**Proteome of human OPM2 multiple myeloma cells after carfilzomib or subasumstat treatment [1-107 of 214]**

OPM2 is a human multiple myeloma cell line grown in culture. Cells were given DMSO vehicle or the irreversible proteasome inhibitor carfilzomib for 4 h at a high dose (100 nM) or for 16 h at a low dose (3 nM). Other cells received subasumstat (TAK-981), an inhibitor of the SUMO E1 activating enzyme that blocks attachment of SUMO to proteins, for 16 h. The study tests whether blocking SUMOylation adds to the effect of proteasome inhibition in myeloma.

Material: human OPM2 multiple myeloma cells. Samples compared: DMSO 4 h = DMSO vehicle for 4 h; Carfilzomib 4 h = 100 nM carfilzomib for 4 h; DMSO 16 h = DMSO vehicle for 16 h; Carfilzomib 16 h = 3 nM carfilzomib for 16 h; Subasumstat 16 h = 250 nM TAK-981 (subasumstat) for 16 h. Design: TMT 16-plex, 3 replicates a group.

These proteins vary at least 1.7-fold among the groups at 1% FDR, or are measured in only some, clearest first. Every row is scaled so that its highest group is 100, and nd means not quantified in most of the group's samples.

Endoplasmic reticulum membrane sensor NFE2L1 (NFE2L1) [Q14494] — DMSO 4 h = 9, Carfilzomib 4 h = 30, DMSO 16 h = 11, Carfilzomib 16 h = 100, Subasumstat 16 h = 10
Heat shock 70 kDa protein 6 (HSPA6) [P17066] — DMSO 4 h = 17, Carfilzomib 4 h = 27, DMSO 16 h = 16, Carfilzomib 16 h = 100, Subasumstat 16 h = 21
Immediate early response gene 2 protein (IER2) [Q9BTL4] — DMSO 4 h = 23, Carfilzomib 4 h = 100, DMSO 16 h = 15, Carfilzomib 16 h = 98, Subasumstat 16 h = 21
EP300-interacting inhibitor of differentiation 1 (EID1) [Q9Y6B2] — DMSO 4 h = 17, Carfilzomib 4 h = 100, DMSO 16 h = 19, Carfilzomib 16 h = 49, Subasumstat 16 h = 22
Bax inhibitor 1 (TMBIM6) [P55061] — DMSO 4 h = 19, Carfilzomib 4 h = 100, DMSO 16 h = 29, Carfilzomib 16 h = 58, Subasumstat 16 h = 26
DNA damage-inducible transcript 4 protein (DDIT4) [Q9NX09] — DMSO 4 h = 22, Carfilzomib 4 h = 100, DMSO 16 h = 19, Carfilzomib 16 h = 37, Subasumstat 16 h = 21
Sulfiredoxin-1 (SRXN1) [Q9BYN0] — DMSO 4 h = 27, Carfilzomib 4 h = 41, DMSO 16 h = 29, Carfilzomib 16 h = 100, Subasumstat 16 h = 33
Nucleosome assembly protein 1-like 2 (NAP1L2) [Q9ULW6] — DMSO 4 h = 21, Carfilzomib 4 h = 32, DMSO 16 h = 25, Carfilzomib 16 h = 100, Subasumstat 16 h = 27
Clusterin (CLU) [P10909] — DMSO 4 h = 22, Carfilzomib 4 h = 21, DMSO 16 h = 25, Carfilzomib 16 h = 100, Subasumstat 16 h = 20
3-hydroxy-3-methylglutaryl-coenzyme A reductase (HMGCR) [P04035] — DMSO 4 h = 38, Carfilzomib 4 h = 49, DMSO 16 h = 32, Carfilzomib 16 h = 100, Subasumstat 16 h = 27
Serine/threonine-protein kinase 17A (STK17A) [Q9UEE5] — DMSO 4 h = 30, Carfilzomib 4 h = 34, DMSO 16 h = 39, Carfilzomib 16 h = 100, Subasumstat 16 h = 34
Heat shock factor protein 2 (HSF2) [Q03933] — DMSO 4 h = 32, Carfilzomib 4 h = 49, DMSO 16 h = 34, Carfilzomib 16 h = 100, Subasumstat 16 h = 37
Homeodomain-interacting protein kinase 2 (HIPK2) [Q9H2X6] — DMSO 4 h = 26, Carfilzomib 4 h = 45, DMSO 16 h = 31, Carfilzomib 16 h = 55, Subasumstat 16 h = 100
Akirin-1 (AKIRIN1) [Q9H9L7] — DMSO 4 h = 33, Carfilzomib 4 h = 89, DMSO 16 h = 29, Carfilzomib 16 h = 100, Subasumstat 16 h = 39
Testis-specific Y-encoded-like protein 4 (TSPYL4) [Q9UJ04] — DMSO 4 h = 32, Carfilzomib 4 h = 46, DMSO 16 h = 41, Carfilzomib 16 h = 100, Subasumstat 16 h = 36
Dual specificity protein phosphatase 5 (DUSP5) [Q16690] — DMSO 4 h = 52, Carfilzomib 4 h = 95, DMSO 16 h = 45, Carfilzomib 16 h = 100, Subasumstat 16 h = 28
Atos homolog protein A (ATOSA) [Q32MH5] — DMSO 4 h = 26, Carfilzomib 4 h = 61, DMSO 16 h = 31, Carfilzomib 16 h = 100, Subasumstat 16 h = 32
Pleckstrin homology domain-containing family B member 2 (PLEKHB2) [Q96CS7] — DMSO 4 h = 33, Carfilzomib 4 h = 45, DMSO 16 h = 32, Carfilzomib 16 h = 100, Subasumstat 16 h = 33
Heat shock 70 kDa protein 1B (HSPA1B/HSPA1A) [P0DMV9] — DMSO 4 h = 38, Carfilzomib 4 h = 46, DMSO 16 h = 35, Carfilzomib 16 h = 100, Subasumstat 16 h = 33
Chondroitin sulfate synthase 2 (CHPF) [Q8IZ52] — DMSO 4 h = 37, Carfilzomib 4 h = 39, DMSO 16 h = 38, Carfilzomib 16 h = 100, Subasumstat 16 h = 31
Immunoglobulin J chain (JCHAIN) [P01591] — DMSO 4 h = 54, Carfilzomib 4 h = 100, DMSO 16 h = 51, Carfilzomib 16 h = 49, Subasumstat 16 h = 38
Heme oxygenase 1 (HMOX1) [P09601] — DMSO 4 h = 34, Carfilzomib 4 h = 51, DMSO 16 h = 54, Carfilzomib 16 h = 100, Subasumstat 16 h = 34
E3 ubiquitin-protein ligase MARCHF7 (MARCHF7) [Q9H992] — DMSO 4 h = 42, Carfilzomib 4 h = 65, DMSO 16 h = 34, Carfilzomib 16 h = 100, Subasumstat 16 h = 36
Tumor suppressor ARF (CDKN2A) [Q8N726] — DMSO 4 h = 36, Carfilzomib 4 h = 70, DMSO 16 h = 41, Carfilzomib 16 h = 100, Subasumstat 16 h = 40
Serine/threonine-protein kinase pim-2 (PIM2) [Q9P1W9] — DMSO 4 h = 36, Carfilzomib 4 h = 71, DMSO 16 h = 50, Carfilzomib 16 h = 100, Subasumstat 16 h = 42
Cyclic AMP-dependent transcription factor ATF-3 (ATF3) [P18847] — DMSO 4 h = 29, Carfilzomib 4 h = 34, DMSO 16 h = 30, Carfilzomib 16 h = 100, Subasumstat 16 h = 33
Sterol regulatory element-binding protein 1 (SREBF1) [P36956] — DMSO 4 h = 35, Carfilzomib 4 h = 71, DMSO 16 h = 42, Carfilzomib 16 h = 100, Subasumstat 16 h = 35
EP300-interacting inhibitor of differentiation 2 (EID2) [Q8N6I1] — DMSO 4 h = 40, Carfilzomib 4 h = 63, DMSO 16 h = 45, Carfilzomib 16 h = 100, Subasumstat 16 h = 37
Fibroblast growth factor receptor 3 (FGFR3) [P22607] — DMSO 4 h = 100, Carfilzomib 4 h = 91, DMSO 16 h = 61, Carfilzomib 16 h = 48, Subasumstat 16 h = 33
X-box-binding protein 1 (XBP1) [P17861] — DMSO 4 h = 37, Carfilzomib 4 h = 100, DMSO 16 h = 49, Carfilzomib 16 h = 95, Subasumstat 16 h = 41
Cytochrome b-c1 complex subunit 6, mitochondrial (UQCRH) [P07919] — DMSO 4 h = 39, Carfilzomib 4 h = 62, DMSO 16 h = 46, Carfilzomib 16 h = 100, Subasumstat 16 h = 40
Cytochrome b-245 light chain (CYBA) [P13498] — DMSO 4 h = 39, Carfilzomib 4 h = 61, DMSO 16 h = 32, Carfilzomib 16 h = 100, Subasumstat 16 h = 33
Ornithine decarboxylase (ODC1) [P11926] — DMSO 4 h = 36, Carfilzomib 4 h = 100, DMSO 16 h = 26, Carfilzomib 16 h = 59, Subasumstat 16 h = 22
Proline-rich nuclear receptor coactivator 2 (PNRC2) [Q9NPJ4] — DMSO 4 h = 38, Carfilzomib 4 h = 100, DMSO 16 h = 41, Carfilzomib 16 h = 82, Subasumstat 16 h = 46
Bone morphogenetic protein 6 (BMP6) [P22004] — DMSO 4 h = 45, Carfilzomib 4 h = 72, DMSO 16 h = 46, Carfilzomib 16 h = 100, Subasumstat 16 h = 33
Transcription factor IIIB 50 kDa subunit (BRF2) [Q9HAW0] — DMSO 4 h = 39, Carfilzomib 4 h = 55, DMSO 16 h = 43, Carfilzomib 16 h = 100, Subasumstat 16 h = 44
Myosin-binding protein C, fast-type (MYBPC2) [Q14324] — DMSO 4 h = 57, Carfilzomib 4 h = 100, DMSO 16 h = 54, Carfilzomib 16 h = 80, Subasumstat 16 h = 39
Mitogen-activated protein kinase 6 (MAPK6) [Q16659] — DMSO 4 h = 40, Carfilzomib 4 h = 58, DMSO 16 h = 45, Carfilzomib 16 h = 100, Subasumstat 16 h = 39
Modulator of apoptosis 1 (MOAP1) [Q96BY2] — DMSO 4 h = 33, Carfilzomib 4 h = 69, DMSO 16 h = 41, Carfilzomib 16 h = 100, Subasumstat 16 h = 34
G patch domain-containing protein 2-like (GPATCH2L) [Q9NWQ4] — DMSO 4 h = 37, Carfilzomib 4 h = 43, DMSO 16 h = 38, Carfilzomib 16 h = 100, Subasumstat 16 h = 44
BAG family molecular chaperone regulator 3 (BAG3) [O95817] — DMSO 4 h = 46, Carfilzomib 4 h = 52, DMSO 16 h = 41, Carfilzomib 16 h = 100, Subasumstat 16 h = 45
Cyclin-dependent kinase inhibitor 1 (CDKN1A) [P38936] — DMSO 4 h = 42, Carfilzomib 4 h = 51, DMSO 16 h = 43, Carfilzomib 16 h = 100, Subasumstat 16 h = 39
Cyclic AMP-dependent transcription factor ATF-6 alpha (ATF6) [P18850] — DMSO 4 h = 36, Carfilzomib 4 h = 62, DMSO 16 h = 40, Carfilzomib 16 h = 100, Subasumstat 16 h = 41
Myeloid leukemia factor 1 (MLF1) [P58340] — DMSO 4 h = 39, Carfilzomib 4 h = 60, DMSO 16 h = 49, Carfilzomib 16 h = 100, Subasumstat 16 h = 54
Stearoyl-CoA desaturase (SCD) [O00767] — DMSO 4 h = 44, Carfilzomib 4 h = 72, DMSO 16 h = 35, Carfilzomib 16 h = 100, Subasumstat 16 h = 29
Myc proto-oncogene protein (MYC) [P01106] — DMSO 4 h = 58, Carfilzomib 4 h = 100, DMSO 16 h = 73, Carfilzomib 16 h = 60, Subasumstat 16 h = 37
AP-5 complex subunit sigma-1 (AP5S1) [Q9NUS5] — DMSO 4 h = 37, Carfilzomib 4 h = 54, DMSO 16 h = 39, Carfilzomib 16 h = 100, Subasumstat 16 h = 34
Histone RNA hairpin-binding protein (SLBP) [Q14493] — DMSO 4 h = 47, Carfilzomib 4 h = 59, DMSO 16 h = 43, Carfilzomib 16 h = 100, Subasumstat 16 h = 56
Melanoma-associated antigen D1 (MAGED1) [Q9Y5V3] — DMSO 4 h = 59, Carfilzomib 4 h = 100, DMSO 16 h = 53, Carfilzomib 16 h = 93, Subasumstat 16 h = 44
E3 ubiquitin-protein ligase RNF187 (RNF187) [Q5TA31] — DMSO 4 h = 48, Carfilzomib 4 h = 100, DMSO 16 h = 43, Carfilzomib 16 h = 71, Subasumstat 16 h = 42
Apoptosis regulatory protein Siva (SIVA1) [O15304] — DMSO 4 h = 41, Carfilzomib 4 h = 68, DMSO 16 h = 49, Carfilzomib 16 h = 100, Subasumstat 16 h = 68
Insulin receptor substrate 2 (IRS2) [Q9Y4H2] — DMSO 4 h = 63, Carfilzomib 4 h = 29, DMSO 16 h = 92, Carfilzomib 16 h = 35, Subasumstat 16 h = 100
AN1-type zinc finger protein 5 (ZFAND5) [O76080] — DMSO 4 h = 31, Carfilzomib 4 h = 44, DMSO 16 h = 37, Carfilzomib 16 h = 100, Subasumstat 16 h = 29
Serglycin (SRGN) [P10124] — DMSO 4 h = 42, Carfilzomib 4 h = 41, DMSO 16 h = 50, Carfilzomib 16 h = 100, Subasumstat 16 h = 46
Protein TALPID3 (KIAA0586) [Q9BVV6] — DMSO 4 h = 42, Carfilzomib 4 h = 69, DMSO 16 h = 55, Carfilzomib 16 h = 100, Subasumstat 16 h = 63
Serine protease FAM111A (FAM111A) [Q96PZ2] — DMSO 4 h = 55, Carfilzomib 4 h = 54, DMSO 16 h = 47, Carfilzomib 16 h = 47, Subasumstat 16 h = 100
Cell division cycle protein 20 homolog (CDC20) [Q12834] — DMSO 4 h = 71, Carfilzomib 4 h = 85, DMSO 16 h = 71, Carfilzomib 16 h = 46, Subasumstat 16 h = 100
DNA damage-inducible transcript 3 protein (DDIT3) [P35638] — DMSO 4 h = 34, Carfilzomib 4 h = 36, DMSO 16 h = 47, Carfilzomib 16 h = 100, Subasumstat 16 h = 46
Cytochrome c oxidase assembly factor 4 homolog, mitochondrial (COA4) [Q9NYJ1] — DMSO 4 h = 69, Carfilzomib 4 h = 100, DMSO 16 h = 54, Carfilzomib 16 h = 88, Subasumstat 16 h = 43
Ribonucleoside-diphosphate reductase subunit M2 (RRM2) [P31350] — DMSO 4 h = 53, Carfilzomib 4 h = 59, DMSO 16 h = 48, Carfilzomib 16 h = 100, Subasumstat 16 h = 82
Outer dense fiber protein 2 (ODF2) [Q5BJF6] — DMSO 4 h = 44, Carfilzomib 4 h = 69, DMSO 16 h = 50, Carfilzomib 16 h = 100, Subasumstat 16 h = 55
Sterol regulatory element-binding protein 2 (SREBF2) [Q12772] — DMSO 4 h = 49, Carfilzomib 4 h = 61, DMSO 16 h = 49, Carfilzomib 16 h = 100, Subasumstat 16 h = 46
Coiled-coil domain-containing protein 28A (CCDC28A) [Q8IWP9] — DMSO 4 h = 44, Carfilzomib 4 h = 56, DMSO 16 h = 57, Carfilzomib 16 h = 100, Subasumstat 16 h = 67
Sequestosome-1 (SQSTM1) [Q13501] — DMSO 4 h = 46, Carfilzomib 4 h = 49, DMSO 16 h = 58, Carfilzomib 16 h = 100, Subasumstat 16 h = 63
MORF4 family-associated protein 1 (MRFAP1) [Q9Y605] — DMSO 4 h = 43, Carfilzomib 4 h = 76, DMSO 16 h = 41, Carfilzomib 16 h = 100, Subasumstat 16 h = 48
Filamin-A (FLNA) [P21333] — DMSO 4 h = 53, Carfilzomib 4 h = 63, DMSO 16 h = 54, Carfilzomib 16 h = 100, Subasumstat 16 h = 52
Catenin beta-1 (CTNNB1) [P35222] — DMSO 4 h = 58, Carfilzomib 4 h = 100, DMSO 16 h = 48, Carfilzomib 16 h = 67, Subasumstat 16 h = 48
Reelin (RELN) [P78509] — DMSO 4 h = 65, Carfilzomib 4 h = 100, DMSO 16 h = 55, Carfilzomib 16 h = 82, Subasumstat 16 h = 50
Holliday junction recognition protein (HJURP) [Q8NCD3] — DMSO 4 h = 58, Carfilzomib 4 h = 65, DMSO 16 h = 60, Carfilzomib 16 h = 47, Subasumstat 16 h = 100
Factor VII-activating protease (HABP2) [Q14520] — DMSO 4 h = 100, Carfilzomib 4 h = 92, DMSO 16 h = 60, Carfilzomib 16 h = 32, Subasumstat 16 h = 41
Chondroitin sulfate glucuronyltransferase (CHPF2) [Q9P2E5] — DMSO 4 h = 31, Carfilzomib 4 h = 41, DMSO 16 h = 45, Carfilzomib 16 h = 100, Subasumstat 16 h = 33
Anaphase-promoting complex subunit 11 (ANAPC11) [Q9NYG5] — DMSO 4 h = 50, Carfilzomib 4 h = 62, DMSO 16 h = 50, Carfilzomib 16 h = 100, Subasumstat 16 h = 48
Islet cell autoantigen 1 (ICA1) [Q05084] — DMSO 4 h = 66, Carfilzomib 4 h = 36, DMSO 16 h = 99, Carfilzomib 16 h = 43, Subasumstat 16 h = 100
PCNA-associated factor (PCLAF) [Q15004] — DMSO 4 h = 52, Carfilzomib 4 h = 66, DMSO 16 h = 47, Carfilzomib 16 h = 100, Subasumstat 16 h = 94
Serine/threonine-protein kinase PLK1 (PLK1) [P53350] — DMSO 4 h = 88, Carfilzomib 4 h = 88, DMSO 16 h = 73, Carfilzomib 16 h = 48, Subasumstat 16 h = 100
Leucine-rich repeat-containing protein 58 (LRRC58) [Q96CX6] — DMSO 4 h = 45, Carfilzomib 4 h = 56, DMSO 16 h = 74, Carfilzomib 16 h = 100, Subasumstat 16 h = 62
Ubiquitin-ribosomal protein eL40 fusion protein (UBA52) [P62987] — DMSO 4 h = 48, Carfilzomib 4 h = 44, DMSO 16 h = 48, Carfilzomib 16 h = 100, Subasumstat 16 h = 41
Probable RNA/DNA demethylase ALKBH6 (ALKBH6) [Q3KRA9] — DMSO 4 h = 45, Carfilzomib 4 h = 70, DMSO 16 h = 52, Carfilzomib 16 h = 100, Subasumstat 16 h = 55
Myoglobin (MB) [P02144] — DMSO 4 h = 99, Carfilzomib 4 h = 100, DMSO 16 h = 64, Carfilzomib 16 h = 44, Subasumstat 16 h = 45
Transcription initiation factor TFIID subunit 7 (TAF7) [Q15545] — DMSO 4 h = 50, Carfilzomib 4 h = 68, DMSO 16 h = 61, Carfilzomib 16 h = 100, Subasumstat 16 h = 65
Hydroxymethylglutaryl-CoA synthase, cytoplasmic (HMGCS1) [Q01581] — DMSO 4 h = 53, Carfilzomib 4 h = 57, DMSO 16 h = 55, Carfilzomib 16 h = 100, Subasumstat 16 h = 61
Protein fem-1 homolog A (FEM1A) [Q9BSK4] — DMSO 4 h = 38, Carfilzomib 4 h = 100, DMSO 16 h = 48, Carfilzomib 16 h = 54, Subasumstat 16 h = 40
DnaJ homolog subfamily B member 2 (DNAJB2) [P25686] — DMSO 4 h = 56, Carfilzomib 4 h = 52, DMSO 16 h = 68, Carfilzomib 16 h = 100, Subasumstat 16 h = 66
Cell division cycle-associated protein 2 (CDCA2) [Q69YH5] — DMSO 4 h = 61, Carfilzomib 4 h = 72, DMSO 16 h = 60, Carfilzomib 16 h = 51, Subasumstat 16 h = 100
Poly [ADP-ribose] polymerase tankyrase-1 (TNKS) [O95271] — DMSO 4 h = 48, Carfilzomib 4 h = 61, DMSO 16 h = 55, Carfilzomib 16 h = 100, Subasumstat 16 h = 53
Protein MCM10 homolog (MCM10) [Q7L590] — DMSO 4 h = 54, Carfilzomib 4 h = 65, DMSO 16 h = 56, Carfilzomib 16 h = 100, Subasumstat 16 h = 84
Proteasome maturation protein (POMP) [Q9Y244] — DMSO 4 h = 34, Carfilzomib 4 h = 78, DMSO 16 h = 42, Carfilzomib 16 h = 100, Subasumstat 16 h = 34
AT-rich interactive domain-containing protein 5A (ARID5A) [Q03989] — DMSO 4 h = 43, Carfilzomib 4 h = 57, DMSO 16 h = 50, Carfilzomib 16 h = 100, Subasumstat 16 h = 55
Store-operated calcium entry-associated regulatory factor (SARAF) [Q96BY9] — DMSO 4 h = 45, Carfilzomib 4 h = 75, DMSO 16 h = 58, Carfilzomib 16 h = 100, Subasumstat 16 h = 44
E3 SUMO-protein ligase PIAS3 (PIAS3) [Q9Y6X2] — DMSO 4 h = 52, Carfilzomib 4 h = 58, DMSO 16 h = 48, Carfilzomib 16 h = 53, Subasumstat 16 h = 100
Phospholipase ABHD3 (ABHD3) [Q8WU67] — DMSO 4 h = 43, Carfilzomib 4 h = 45, DMSO 16 h = 48, Carfilzomib 16 h = 100, Subasumstat 16 h = 50
Heat shock protein beta-1 (HSPB1) [P04792] — DMSO 4 h = 64, Carfilzomib 4 h = 100, DMSO 16 h = 26, Carfilzomib 16 h = 59, Subasumstat 16 h = 27
2-5A-dependent ribonuclease (RNASEL) [Q05823] — DMSO 4 h = 61, Carfilzomib 4 h = 62, DMSO 16 h = 55, Carfilzomib 16 h = 100, Subasumstat 16 h = 63
Oxidative stress-responsive serine-rich protein 1 (OSER1) [Q9NX31] — DMSO 4 h = 41, Carfilzomib 4 h = 54, DMSO 16 h = 52, Carfilzomib 16 h = 100, Subasumstat 16 h = 50
mRNA decay activator protein ZFP36L1 (ZFP36L1) [Q07352] — DMSO 4 h = 59, Carfilzomib 4 h = 84, DMSO 16 h = 45, Carfilzomib 16 h = 100, Subasumstat 16 h = 45
Protein FAM83G (FAM83G) [A6ND36] — DMSO 4 h = 53, Carfilzomib 4 h = 62, DMSO 16 h = 53, Carfilzomib 16 h = 100, Subasumstat 16 h = 51
E3 ubiquitin-protein ligase Praja-2 (PJA2) [O43164] — DMSO 4 h = 50, Carfilzomib 4 h = 73, DMSO 16 h = 59, Carfilzomib 16 h = 100, Subasumstat 16 h = 63
Securin (PTTG1/PTTG2) [O95997] — DMSO 4 h = 62, Carfilzomib 4 h = 100, DMSO 16 h = 58, Carfilzomib 16 h = 52, Subasumstat 16 h = 92
MORF4 family associated protein 1 like 2 (MRFAP1L2) [B2RBV5] — DMSO 4 h = 49, Carfilzomib 4 h = 71, DMSO 16 h = 53, Carfilzomib 16 h = 100, Subasumstat 16 h = 52
Coiled-coil domain-containing protein 14 (CCDC14) [Q49A88] — DMSO 4 h = 52, Carfilzomib 4 h = 74, DMSO 16 h = 53, Carfilzomib 16 h = 100, Subasumstat 16 h = 63
NADH dehydrogenase [ubiquinone] iron-sulfur protein 5 (NDUFS5) [O43920] — DMSO 4 h = 58, Carfilzomib 4 h = 86, DMSO 16 h = 58, Carfilzomib 16 h = 100, Subasumstat 16 h = 50
E3 ubiquitin-protein ligase RNF10 (RNF10) [Q8N5U6] — DMSO 4 h = 47, Carfilzomib 4 h = 57, DMSO 16 h = 58, Carfilzomib 16 h = 100, Subasumstat 16 h = 59
ATP synthase F(0) complex subunit C3, mitochondrial (ATP5MC3/ATP5MC1/ATP5MC2) [P48201] — DMSO 4 h = 36, Carfilzomib 4 h = 43, DMSO 16 h = 75, Carfilzomib 16 h = 100, Subasumstat 16 h = 53
Transmembrane protein 131 (TMEM131) [Q92545] — DMSO 4 h = 48, Carfilzomib 4 h = 59, DMSO 16 h = 50, Carfilzomib 16 h = 100, Subasumstat 16 h = 46
Centrosomal protein of 170 kDa protein B (CEP170B) [Q9Y4F5] — DMSO 4 h = 54, Carfilzomib 4 h = 55, DMSO 16 h = 63, Carfilzomib 16 h = 100, Subasumstat 16 h = 69
Hyccin 2 (HYCC2) [Q8IXS8] — DMSO 4 h = 93, Carfilzomib 4 h = 44, DMSO 16 h = 100, Carfilzomib 16 h = 50, Subasumstat 16 h = 93
Tubulin beta-3 chain (TUBB3) [Q13509] — DMSO 4 h = 54, Carfilzomib 4 h = 58, DMSO 16 h = 56, Carfilzomib 16 h = 61, Subasumstat 16 h = 100

Low-dose carfilzomib for 16 h gives the highest levels of proteotoxic stress proteins: NFE2L1, the ER sensor that restores proteasome gene expression when the proteasome is inhibited, HSPA6 and HSPA1A/B, clusterin, ATF3, and the oxidative stress enzymes SRXN1 and HMOX1. The short high-dose exposure instead raises fast-turnover proteins such as DDIT4 and EID1, which are normally destroyed by the proteasome. The two carfilzomib groups differ in both dose and duration, so their contrast cannot be read as an effect of time alone.